== Lipid composition of mouse bone marrow-derived macrophages over 48 h of stimulation through five Toll-like receptors (1 to 228 of 457) ==

Macrophages grown from C57BL/6J mouse bone marrow were given a media change alone or ligands for TLR2, TLR3, TLR4, TLR7 or TLR9, and collected after 24 or 48 h. These receptors sense different microbial products: bacterial lipoproteins for TLR2, double-stranded RNA for TLR3, lipopolysaccharide for TLR4, single-stranded RNA for TLR7 and unmethylated CpG DNA for TLR9. TLR3 and TLR4 also drive a strong type I interferon response. Lipids were quantified by direct-infusion shotgun mass spectrometry with class-specific internal standards.

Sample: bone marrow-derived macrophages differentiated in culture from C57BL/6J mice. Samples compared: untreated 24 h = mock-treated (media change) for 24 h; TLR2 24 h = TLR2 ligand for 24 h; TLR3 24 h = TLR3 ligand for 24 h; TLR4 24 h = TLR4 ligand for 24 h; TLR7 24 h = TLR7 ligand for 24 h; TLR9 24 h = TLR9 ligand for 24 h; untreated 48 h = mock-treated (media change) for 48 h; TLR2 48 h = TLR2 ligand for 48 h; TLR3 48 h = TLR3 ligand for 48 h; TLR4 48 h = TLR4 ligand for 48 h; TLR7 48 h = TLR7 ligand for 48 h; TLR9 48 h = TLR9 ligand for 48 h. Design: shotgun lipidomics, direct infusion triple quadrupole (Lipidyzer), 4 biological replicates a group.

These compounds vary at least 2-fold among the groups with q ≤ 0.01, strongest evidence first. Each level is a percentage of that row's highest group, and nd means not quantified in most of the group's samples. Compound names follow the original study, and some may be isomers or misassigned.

Name,untreated 24 h,TLR2 24 h,TLR3 24 h,TLR4 24 h,TLR7 24 h,TLR9 24 h,untreated 48 h,TLR2 48 h,TLR3 48 h,TLR4 48 h,TLR7 48 h,TLR9 48 h
CE 22:5,<1,<1,20,5,<1,<1,2,<1,100,8,1,<1
CE 20:1,<1,<1,39,14,1,<1,2,<1,100,29,6,1
CE 20:3,<1,1,20,4,1,1,2,1,100,6,1,1
CE 18:0,1,2,38,16,4,3,2,2,100,31,7,3
CE 18:1,2,2,42,15,4,3,2,3,100,29,10,4
TG 22:5_34:0,2,2,19,13,2,2,4,3,100,53,8,3
CE 14:0,2,3,45,19,6,4,2,4,100,38,12,5
TG 18:1_38:4,3,3,21,13,2,2,5,5,100,48,11,5
TG 22:5_36:2,3,2,19,9,2,2,5,4,100,30,8,4
TG 16:0_40:5,3,2,21,13,2,2,3,4,100,51,9,4
TG 22:6_34:0,2,2,20,15,2,3,3,3,100,59,7,3
TG 18:0_38:4,3,2,22,17,2,2,5,4,100,63,9,4
TG 22:4_34:1,2,2,18,8,2,3,3,3,100,32,9,3
TG 18:0_38:5,3,2,22,15,2,2,4,4,100,61,10,4
TG 16:0_31:1,9,20,15,14,22,22,2,31,35,56,100,43
CE 22:6,2,3,28,11,5,4,3,4,100,14,5,4
TG 16:0_31:0,10,23,14,19,25,25,2,33,30,72,100,43
TG 16:0_40:4,3,3,19,13,2,2,3,3,100,50,9,3
TG 14:0_33:1,7,11,18,14,12,12,2,35,40,67,100,45
TG 22:5_34:1,3,3,20,10,2,3,4,5,100,41,11,4
TG 20:3_36:1,4,2,21,12,3,3,6,4,100,46,10,4
TG 22:4_32:0,3,3,18,10,4,3,3,4,100,39,9,4
TG 18:1_38:3,5,3,24,14,3,3,6,5,100,51,12,5
TG 20:4_36:1,4,3,24,19,3,3,6,6,100,79,16,6
TG 14:0_30:0,12,35,22,27,37,36,3,29,53,100,61,38
TG 16:0_40:6,3,3,21,12,3,3,4,4,100,50,10,5
TG 22:6_36:2,3,3,18,12,3,3,5,5,100,45,11,5
TG 18:0_38:3,4,3,22,19,3,3,7,5,100,62,9,5
TG 14:0_32:0,16,44,22,30,47,46,3,33,55,100,57,35
TG 18:1_38:5,4,3,20,13,3,3,5,6,100,49,14,6
TG 20:4_36:0,4,3,27,27,3,3,8,6,95,100,12,6
TG 20:4_36:2,4,4,21,15,3,5,6,7,100,50,14,8
TG 18:1_31:0,9,16,18,18,15,17,3,34,40,74,100,40
TG 16:0_33:1,9,16,18,17,16,16,3,34,43,73,100,41
TG 14:0_33:0,9,16,23,25,16,17,3,30,47,100,75,38
TG 22:5_32:0,4,4,20,13,4,5,3,5,100,51,12,4
TG 16:0_30:0,17,47,22,33,53,51,3,34,54,100,60,37
TG 22:6_32:0,4,5,21,17,5,6,4,6,100,67,13,6
TG 20:4_32:0,6,10,18,18,11,11,4,8,100,65,16,8
TG 22:6_34:1,4,4,21,14,4,4,4,6,100,58,14,6
TG 14:0_34:0,13,27,25,36,26,28,4,24,65,100,38,25
PE 16:0/16:1,17,38,9,15,54,45,7,62,4,13,100,74
TG 16:0_38:4,4,5,21,15,5,6,4,6,100,56,13,6
TG 18:0_30:0,13,25,24,37,25,27,4,23,67,100,35,25
TG 16:0_36:4,7,12,19,19,12,13,4,9,100,61,18,10
TG 18:1_31:1,11,18,21,15,16,18,4,35,47,60,100,44
TG 14:0_32:1,21,57,29,30,60,65,4,46,67,100,92,52
TG 16:0_38:5,5,6,22,15,6,6,4,7,100,57,14,6
TG 14:0_31:0,8,18,15,17,19,20,4,33,29,69,100,45
TG 22:5_32:1,5,6,22,10,7,8,4,6,100,39,17,7
TG 20:3_32:0,5,8,19,12,8,9,4,6,100,37,10,6
TG 16:0_33:2,11,18,21,14,20,19,4,32,55,60,100,39
TG 16:0_38:6,5,7,22,17,7,7,4,7,100,66,17,7
TG 14:0_35:1,9,14,29,24,11,13,4,31,71,100,74,37
TG 18:0_31:0,12,19,20,31,19,21,4,28,45,100,78,37
CE 20:4,4,6,21,10,9,8,6,8,100,12,8,8
TG 16:0_40:1,8,24,27,43,27,24,4,11,80,100,26,13
TG 18:0_36:3,5,4,22,17,4,5,5,6,100,58,12,6
TG 14:0_34:1,17,34,27,29,31,35,4,36,69,100,60,38
CE 17:0,4,6,43,22,9,7,5,6,100,42,13,7
PE P-16:0/16:1,13,25,8,11,35,28,9,53,4,9,100,68
TG 16:0_33:0,11,20,20,30,21,23,4,29,47,100,75,35
TG 18:1_30:0,17,34,27,29,31,34,4,37,71,100,61,37
TG 14:0_35:2,8,10,29,17,9,11,4,38,71,71,100,54
TG 18:1_40:1,6,14,33,33,14,14,4,10,100,90,21,11
TG 20:1_30:0,14,23,34,31,22,25,4,32,81,100,49,33
TG 18:0_33:0,9,14,22,34,13,14,4,19,50,100,43,20
TG 20:3_34:1,4,5,19,10,5,5,5,5,100,32,10,5
TG 20:3_34:0,5,5,19,15,4,5,6,6,100,47,10,5
TG 18:1_29:0,9,14,20,19,15,17,4,36,40,69,100,49
CE 15:0,5,7,49,23,10,9,4,9,100,46,15,10
TG 18:2_36:1,6,5,22,16,4,6,6,7,100,54,13,7
TG 22:6_32:1,7,10,23,16,10,11,4,10,100,61,22,10
TG 18:1_37:4,5,6,23,12,7,6,6,9,100,39,27,11
CE 16:0,5,8,46,25,12,10,5,9,100,40,15,10
TG 20:4_34:1,5,6,17,15,6,7,5,7,100,56,17,8
TG 16:0_36:3,8,12,22,18,11,12,5,11,100,58,19,10
CE 20:5,4,5,25,10,6,6,4,5,100,13,7,6
TG 16:0_40:2,10,19,33,32,17,17,5,18,100,95,30,17
TG 14:0_36:0,12,18,28,39,17,19,5,20,76,100,30,20
TG 18:0_36:4,5,5,24,21,5,5,5,7,100,75,15,6
PE O-16:0/16:1,17,35,8,12,49,42,9,53,5,9,100,68
TG 15:0_34:0,14,23,24,36,24,26,5,33,54,100,70,37
TG 16:0_36:7,9,14,23,31,13,16,5,19,54,100,44,23
TG 20:3_32:1,6,9,20,11,11,10,4,7,100,28,13,10
TG 16:0_38:3,6,6,23,16,6,7,5,7,100,56,12,7
TG 18:1_36:3,6,6,24,16,5,6,5,8,100,45,16,8
TG 15:0_34:1,15,27,22,27,25,28,5,41,54,93,100,47
TG 18:1_40:2,6,11,34,24,9,9,5,11,100,79,24,13
TG 20:4_34:0,5,5,23,25,5,5,5,7,100,86,15,7
TG 16:0_30:1,28,83,28,32,90,90,5,52,75,98,100,57
TG 20:0_32:0,15,34,29,48,37,40,5,21,65,100,33,23
TG 16:0_32:0,21,56,22,38,61,61,5,34,54,100,53,34
TG 15:0_32:0,16,39,20,32,42,40,5,40,47,93,100,48
TG 14:0_38:2,11,16,32,23,12,16,5,23,100,83,34,24
TG 18:1_33:0,11,15,25,27,12,16,5,26,60,100,69,30
TG 18:1_33:1,11,15,24,19,13,14,5,33,57,78,100,40
TG 18:1_36:4,6,7,23,17,7,8,5,9,100,56,19,10
TG 16:0_38:0,10,24,29,46,22,26,5,15,76,100,29,16
TG 14:0_36:1,13,19,31,32,16,19,5,25,86,100,38,24
TG 20:2_32:0,10,13,28,18,12,13,5,11,100,55,17,9
TG 16:0_37:3,6,7,25,14,6,7,5,10,100,51,23,10
TG 16:0_35:1,11,15,27,26,14,16,5,27,68,100,66,31
TG 16:0_35:0,10,14,25,32,14,16,5,19,56,100,44,23
TG 16:0_29:0,9,19,16,18,20,22,5,33,32,70,100,49
TG 18:1_28:0,13,26,33,26,24,24,5,30,91,100,56,32
TG 18:0_33:1,11,13,25,27,13,14,6,28,61,100,76,31
PC 16:0/14:1,22,63,19,21,80,68,6,46,11,19,100,62
TG 16:1_33:1,18,26,18,16,25,27,6,38,42,54,100,44
TG 18:2_32:1,14,21,26,19,23,23,6,17,100,53,28,17
TG 18:0_32:2,17,33,27,28,35,34,6,22,100,71,46,26
TG 15:0_32:1,16,33,22,23,35,40,5,42,44,73,100,54
TG 16:1_30:0,31,84,25,31,87,89,6,54,59,93,100,53
TG 18:1_30:1,24,57,37,27,55,61,6,47,93,91,100,54
PE O-16:0/16:0,35,72,13,23,100,88,11,54,6,17,99,66
TG 16:0_32:1,28,73,27,33,76,77,6,50,63,100,87,52
TG 20:2_32:1,12,16,31,15,13,16,6,13,100,41,23,13
TG 16:0_34:3,13,24,28,22,28,28,6,17,100,65,29,16
TG 17:0_32:0,15,31,24,39,32,35,6,27,52,100,45,28
TG 18:2_34:1,11,12,25,18,12,13,6,12,100,58,23,13
TG 18:2_36:2,7,6,23,15,7,7,7,9,100,45,16,9
TG 16:1_31:0,17,34,16,19,36,38,6,41,30,53,100,48
TG 17:0_34:0,11,19,25,43,17,23,6,19,58,100,29,20
TG 20:2_34:0,7,8,25,18,6,6,6,7,100,48,11,6
TG 18:2_32:0,12,21,25,22,19,21,6,16,100,66,24,13
TG 16:1_32:1,34,83,21,23,91,88,6,46,45,60,100,53
TG 20:2_34:1,8,8,27,15,7,8,6,10,100,48,16,9
TG 18:1_35:0,10,12,25,30,11,13,6,18,70,100,41,19
TG 18:2_34:0,8,10,23,22,9,10,6,11,100,65,15,8
TG 14:0_36:2,17,22,33,27,19,23,6,33,100,97,58,34
TG 16:0_32:2,31,88,31,29,94,98,6,47,100,88,100,48
TG 15:0_36:1,13,19,29,34,16,21,6,31,68,100,73,34
TG 18:0_38:2,10,8,30,29,7,8,10,13,100,91,21,13
TG 18:0_32:0,17,30,25,44,31,33,7,24,67,100,33,22
TG 14:0_34:2,23,50,34,30,47,57,7,45,100,98,87,49
TG 20:0_36:2,11,16,35,31,13,13,7,16,100,76,25,17
TG 16:0_37:1,11,15,29,33,14,15,7,22,75,100,46,25
TG 20:1_32:0,16,28,31,36,26,28,7,32,76,100,42,32
TG 16:0_34:0,18,33,24,43,33,35,7,26,63,100,36,24
TG 18:1_37:2,11,10,32,22,7,10,9,18,100,84,39,18
TG 16:0_34:1,21,41,25,34,38,43,7,38,66,100,58,36
TG 18:1_38:0,10,14,34,38,14,14,7,14,100,96,25,14
TG 20:1_36:2,11,10,32,25,7,10,9,19,100,78,32,19
TG 20:0_34:1,16,28,36,43,23,28,7,23,84,100,32,24
TG 18:1_37:1,11,13,33,32,10,12,7,19,94,100,46,21
TG 16:0_38:1,13,22,31,39,19,22,7,21,80,100,32,22
PE P-16:0/16:0,49,78,28,27,100,87,23,57,8,22,55,55
TG 18:0_35:1,10,12,24,34,11,13,8,17,68,100,33,19
TG 18:0_32:1,22,37,30,37,35,39,8,33,79,100,52,32
TG 16:0_36:0,15,23,26,47,21,23,8,19,68,100,28,19
TG 20:4_32:1,7,10,18,14,13,12,5,9,100,44,20,11
PE P-18:1/16:1,26,41,16,21,46,42,18,75,8,16,100,87
TG 18:1_32:0,20,39,27,34,36,39,8,37,73,100,55,35
TG 15:0_36:2,16,21,31,29,20,21,8,41,81,99,100,46
TG 16:0_35:2,12,15,30,21,14,15,8,36,73,81,100,45
TG 20:1_32:1,23,38,41,32,34,38,8,42,95,100,67,47
TG 16:1_32:0,37,95,25,36,100,100,8,52,55,90,92,52
TG 16:0_36:1,15,22,27,36,19,22,8,25,75,100,36,24
TG 18:1_32:2,23,50,31,22,45,57,8,40,100,68,86,43
TG 18:1_32:1,27,50,32,31,46,51,8,50,83,100,89,52
TG 17:0_34:1,16,25,30,34,22,28,8,29,63,100,48,32
TG 16:0_38:2,14,19,34,32,16,18,8,26,100,96,38,26
TG 17:0_36:1,12,15,29,37,12,17,8,19,63,100,29,19
TG 16:0_37:2,12,15,34,27,13,14,8,25,100,99,58,30
TG 16:0_36:2,18,24,29,30,20,25,8,33,87,100,54,32
TG 18:0_36:2,12,11,29,30,8,10,10,17,100,99,30,17
TG 18:0_34:2,17,22,30,30,20,23,9,23,100,87,42,23
TG 18:0_36:1,11,11,27,37,9,11,10,15,82,100,23,14
PE 18:1/16:1,27,50,16,25,58,56,15,77,9,21,100,87
TG 18:0_36:0,12,15,26,45,13,16,9,15,71,100,21,14
TG 16:0_34:2,28,58,31,34,57,62,9,48,90,100,84,49
TG 18:1_37:3,8,9,28,15,7,7,7,10,100,46,20,11
TG 16:1_33:0,27,42,30,37,40,49,9,44,61,98,100,50
PE 14:0/18:1,25,43,20,27,54,52,12,71,9,32,100,88
TG 20:1_36:1,12,11,35,32,9,11,10,19,100,96,30,20
TG 16:1_34:2,33,69,26,25,65,75,9,49,63,60,100,54
TG 18:0_34:0,14,18,25,49,16,19,9,17,73,100,23,16
TG 16:1_35:2,22,26,32,24,23,25,9,38,71,62,100,46
TG 18:0_34:1,16,21,27,37,18,21,9,24,78,100,34,22
PE O-16:0/18:1,37,56,18,29,68,61,16,70,9,24,100,78
TG 18:1_35:1,14,15,31,29,14,16,9,26,80,100,57,29
LPE 16:0,37,60,14,23,100,78,25,67,9,25,90,71
PE P-16:0/18:2,23,38,18,25,50,44,19,52,9,30,100,67
TG 18:0_30:1,25,47,36,38,43,49,8,35,94,100,67,38
TG 17:0_32:1,29,56,35,42,49,65,10,47,65,100,91,58
TG 18:1_34:1,20,27,30,31,22,26,10,37,84,100,59,36
TG 18:1_36:1,13,13,30,30,10,13,10,21,93,100,36,22
PE 18:1/18:2,46,74,25,43,84,84,25,78,10,37,100,83
TG 17:0_36:2,16,18,33,30,14,20,10,23,79,100,41,27
TG 18:1_34:0,17,22,28,37,18,21,10,26,81,100,37,24
TG 18:1_38:2,13,12,36,26,10,12,11,21,100,80,35,22
TG 20:1_34:0,14,17,33,42,14,17,10,22,88,100,30,23
TG 20:1_34:2,17,22,36,24,18,25,10,26,100,69,49,29
TG 20:1_34:1,16,21,38,34,16,21,10,33,96,100,49,34
TG 18:1_34:2,23,33,32,27,28,34,10,39,100,84,74,40
PE 16:0/18:2,32,63,20,34,79,72,15,63,10,38,100,72
CE 16:1,9,12,52,28,21,16,8,16,100,41,25,17
DG 16:0_16:1,28,53,9,13,82,75,15,42,10,15,100,71
TG 18:1_36:0,13,15,31,37,13,15,10,18,84,100,28,18
TG 16:1_34:1,38,70,30,33,65,74,10,58,71,94,100,58
PE 18:0/14:1,15,32,15,18,46,34,8,60,10,16,100,71
CE 18:2,7,11,40,19,18,14,7,13,100,25,16,14
TG 18:1_34:3,11,13,27,17,14,16,7,14,100,42,25,14
PE P-14:0/18:1,26,39,19,22,54,47,18,74,11,20,100,83
TG 18:1_36:2,15,14,33,26,11,14,11,26,100,94,52,27
TG 16:0_37:0,12,20,31,38,19,21,7,18,78,100,40,23
PE O-16:0/18:2,29,43,21,29,62,54,19,55,11,31,100,68
TG 16:1_36:3,14,18,25,19,18,18,8,15,100,53,27,17
TG 16:1_34:0,35,58,30,43,56,60,11,43,72,100,68,41
PE 18:0/16:1,20,37,18,26,49,42,12,66,13,26,100,72
PC 14:0/14:0,38,68,35,55,82,76,12,66,16,53,100,84
HexCer 18:1;O2/16:0,20,68,42,31,100,73,12,66,14,24,77,83
HexCer with a 26:1 acyl chain,21,67,26,23,100,86,12,50,12,20,78,75
HexCer with a 26:0 acyl chain,20,64,23,23,100,86,14,55,12,20,87,63
PE P-18:0/16:1,26,40,21,24,50,43,19,63,12,20,100,77
PE 18:1/14:1,27,45,22,27,57,51,22,76,12,25,100,87
PE P-16:0/18:1,31,46,23,29,57,49,22,76,13,28,100,80
PE O-16:0/20:1,55,54,30,49,63,61,23,76,13,33,100,82
PC 14:0/16:1,38,64,30,36,79,71,17,62,13,29,100,76
PC 16:0/16:1,38,69,26,33,90,79,19,58,13,31,100,74
TG 16:1_36:1,32,40,37,37,34,40,13,39,93,100,69,39
PE 18:1/18:1,54,71,32,50,80,78,30,100,13,41,100,98
TG 15:0_34:2,23,39,32,27,38,46,9,44,69,84,100,55
TG 16:1_36:2,35,45,38,33,39,44,13,50,98,100,99,53
Cer 18:1;O2/26:1,20,60,35,37,100,76,12,30,28,29,65,46
Hex2Cer 16:0,11,23,33,30,47,29,19,88,36,36,89,100
PE O-18:0/16:1,27,48,22,32,63,57,14,65,14,25,100,77
DG 16:1_18:1,32,43,12,15,66,69,18,49,11,17,100,91

Cholesteryl esters, whatever their chain, and triglycerides with long polyunsaturated chains mostly reach their highest levels after 48 h of TLR3 stimulation. A smaller rise is already visible at 24 h, and TLR4 at 48 h gives a partial rise in many of the triglycerides. Triglycerides built from shorter saturated chains behave differently and peak after 48 h of TLR4 or TLR7 stimulation, which points to stimulus-specific remodelling of stored neutral lipid.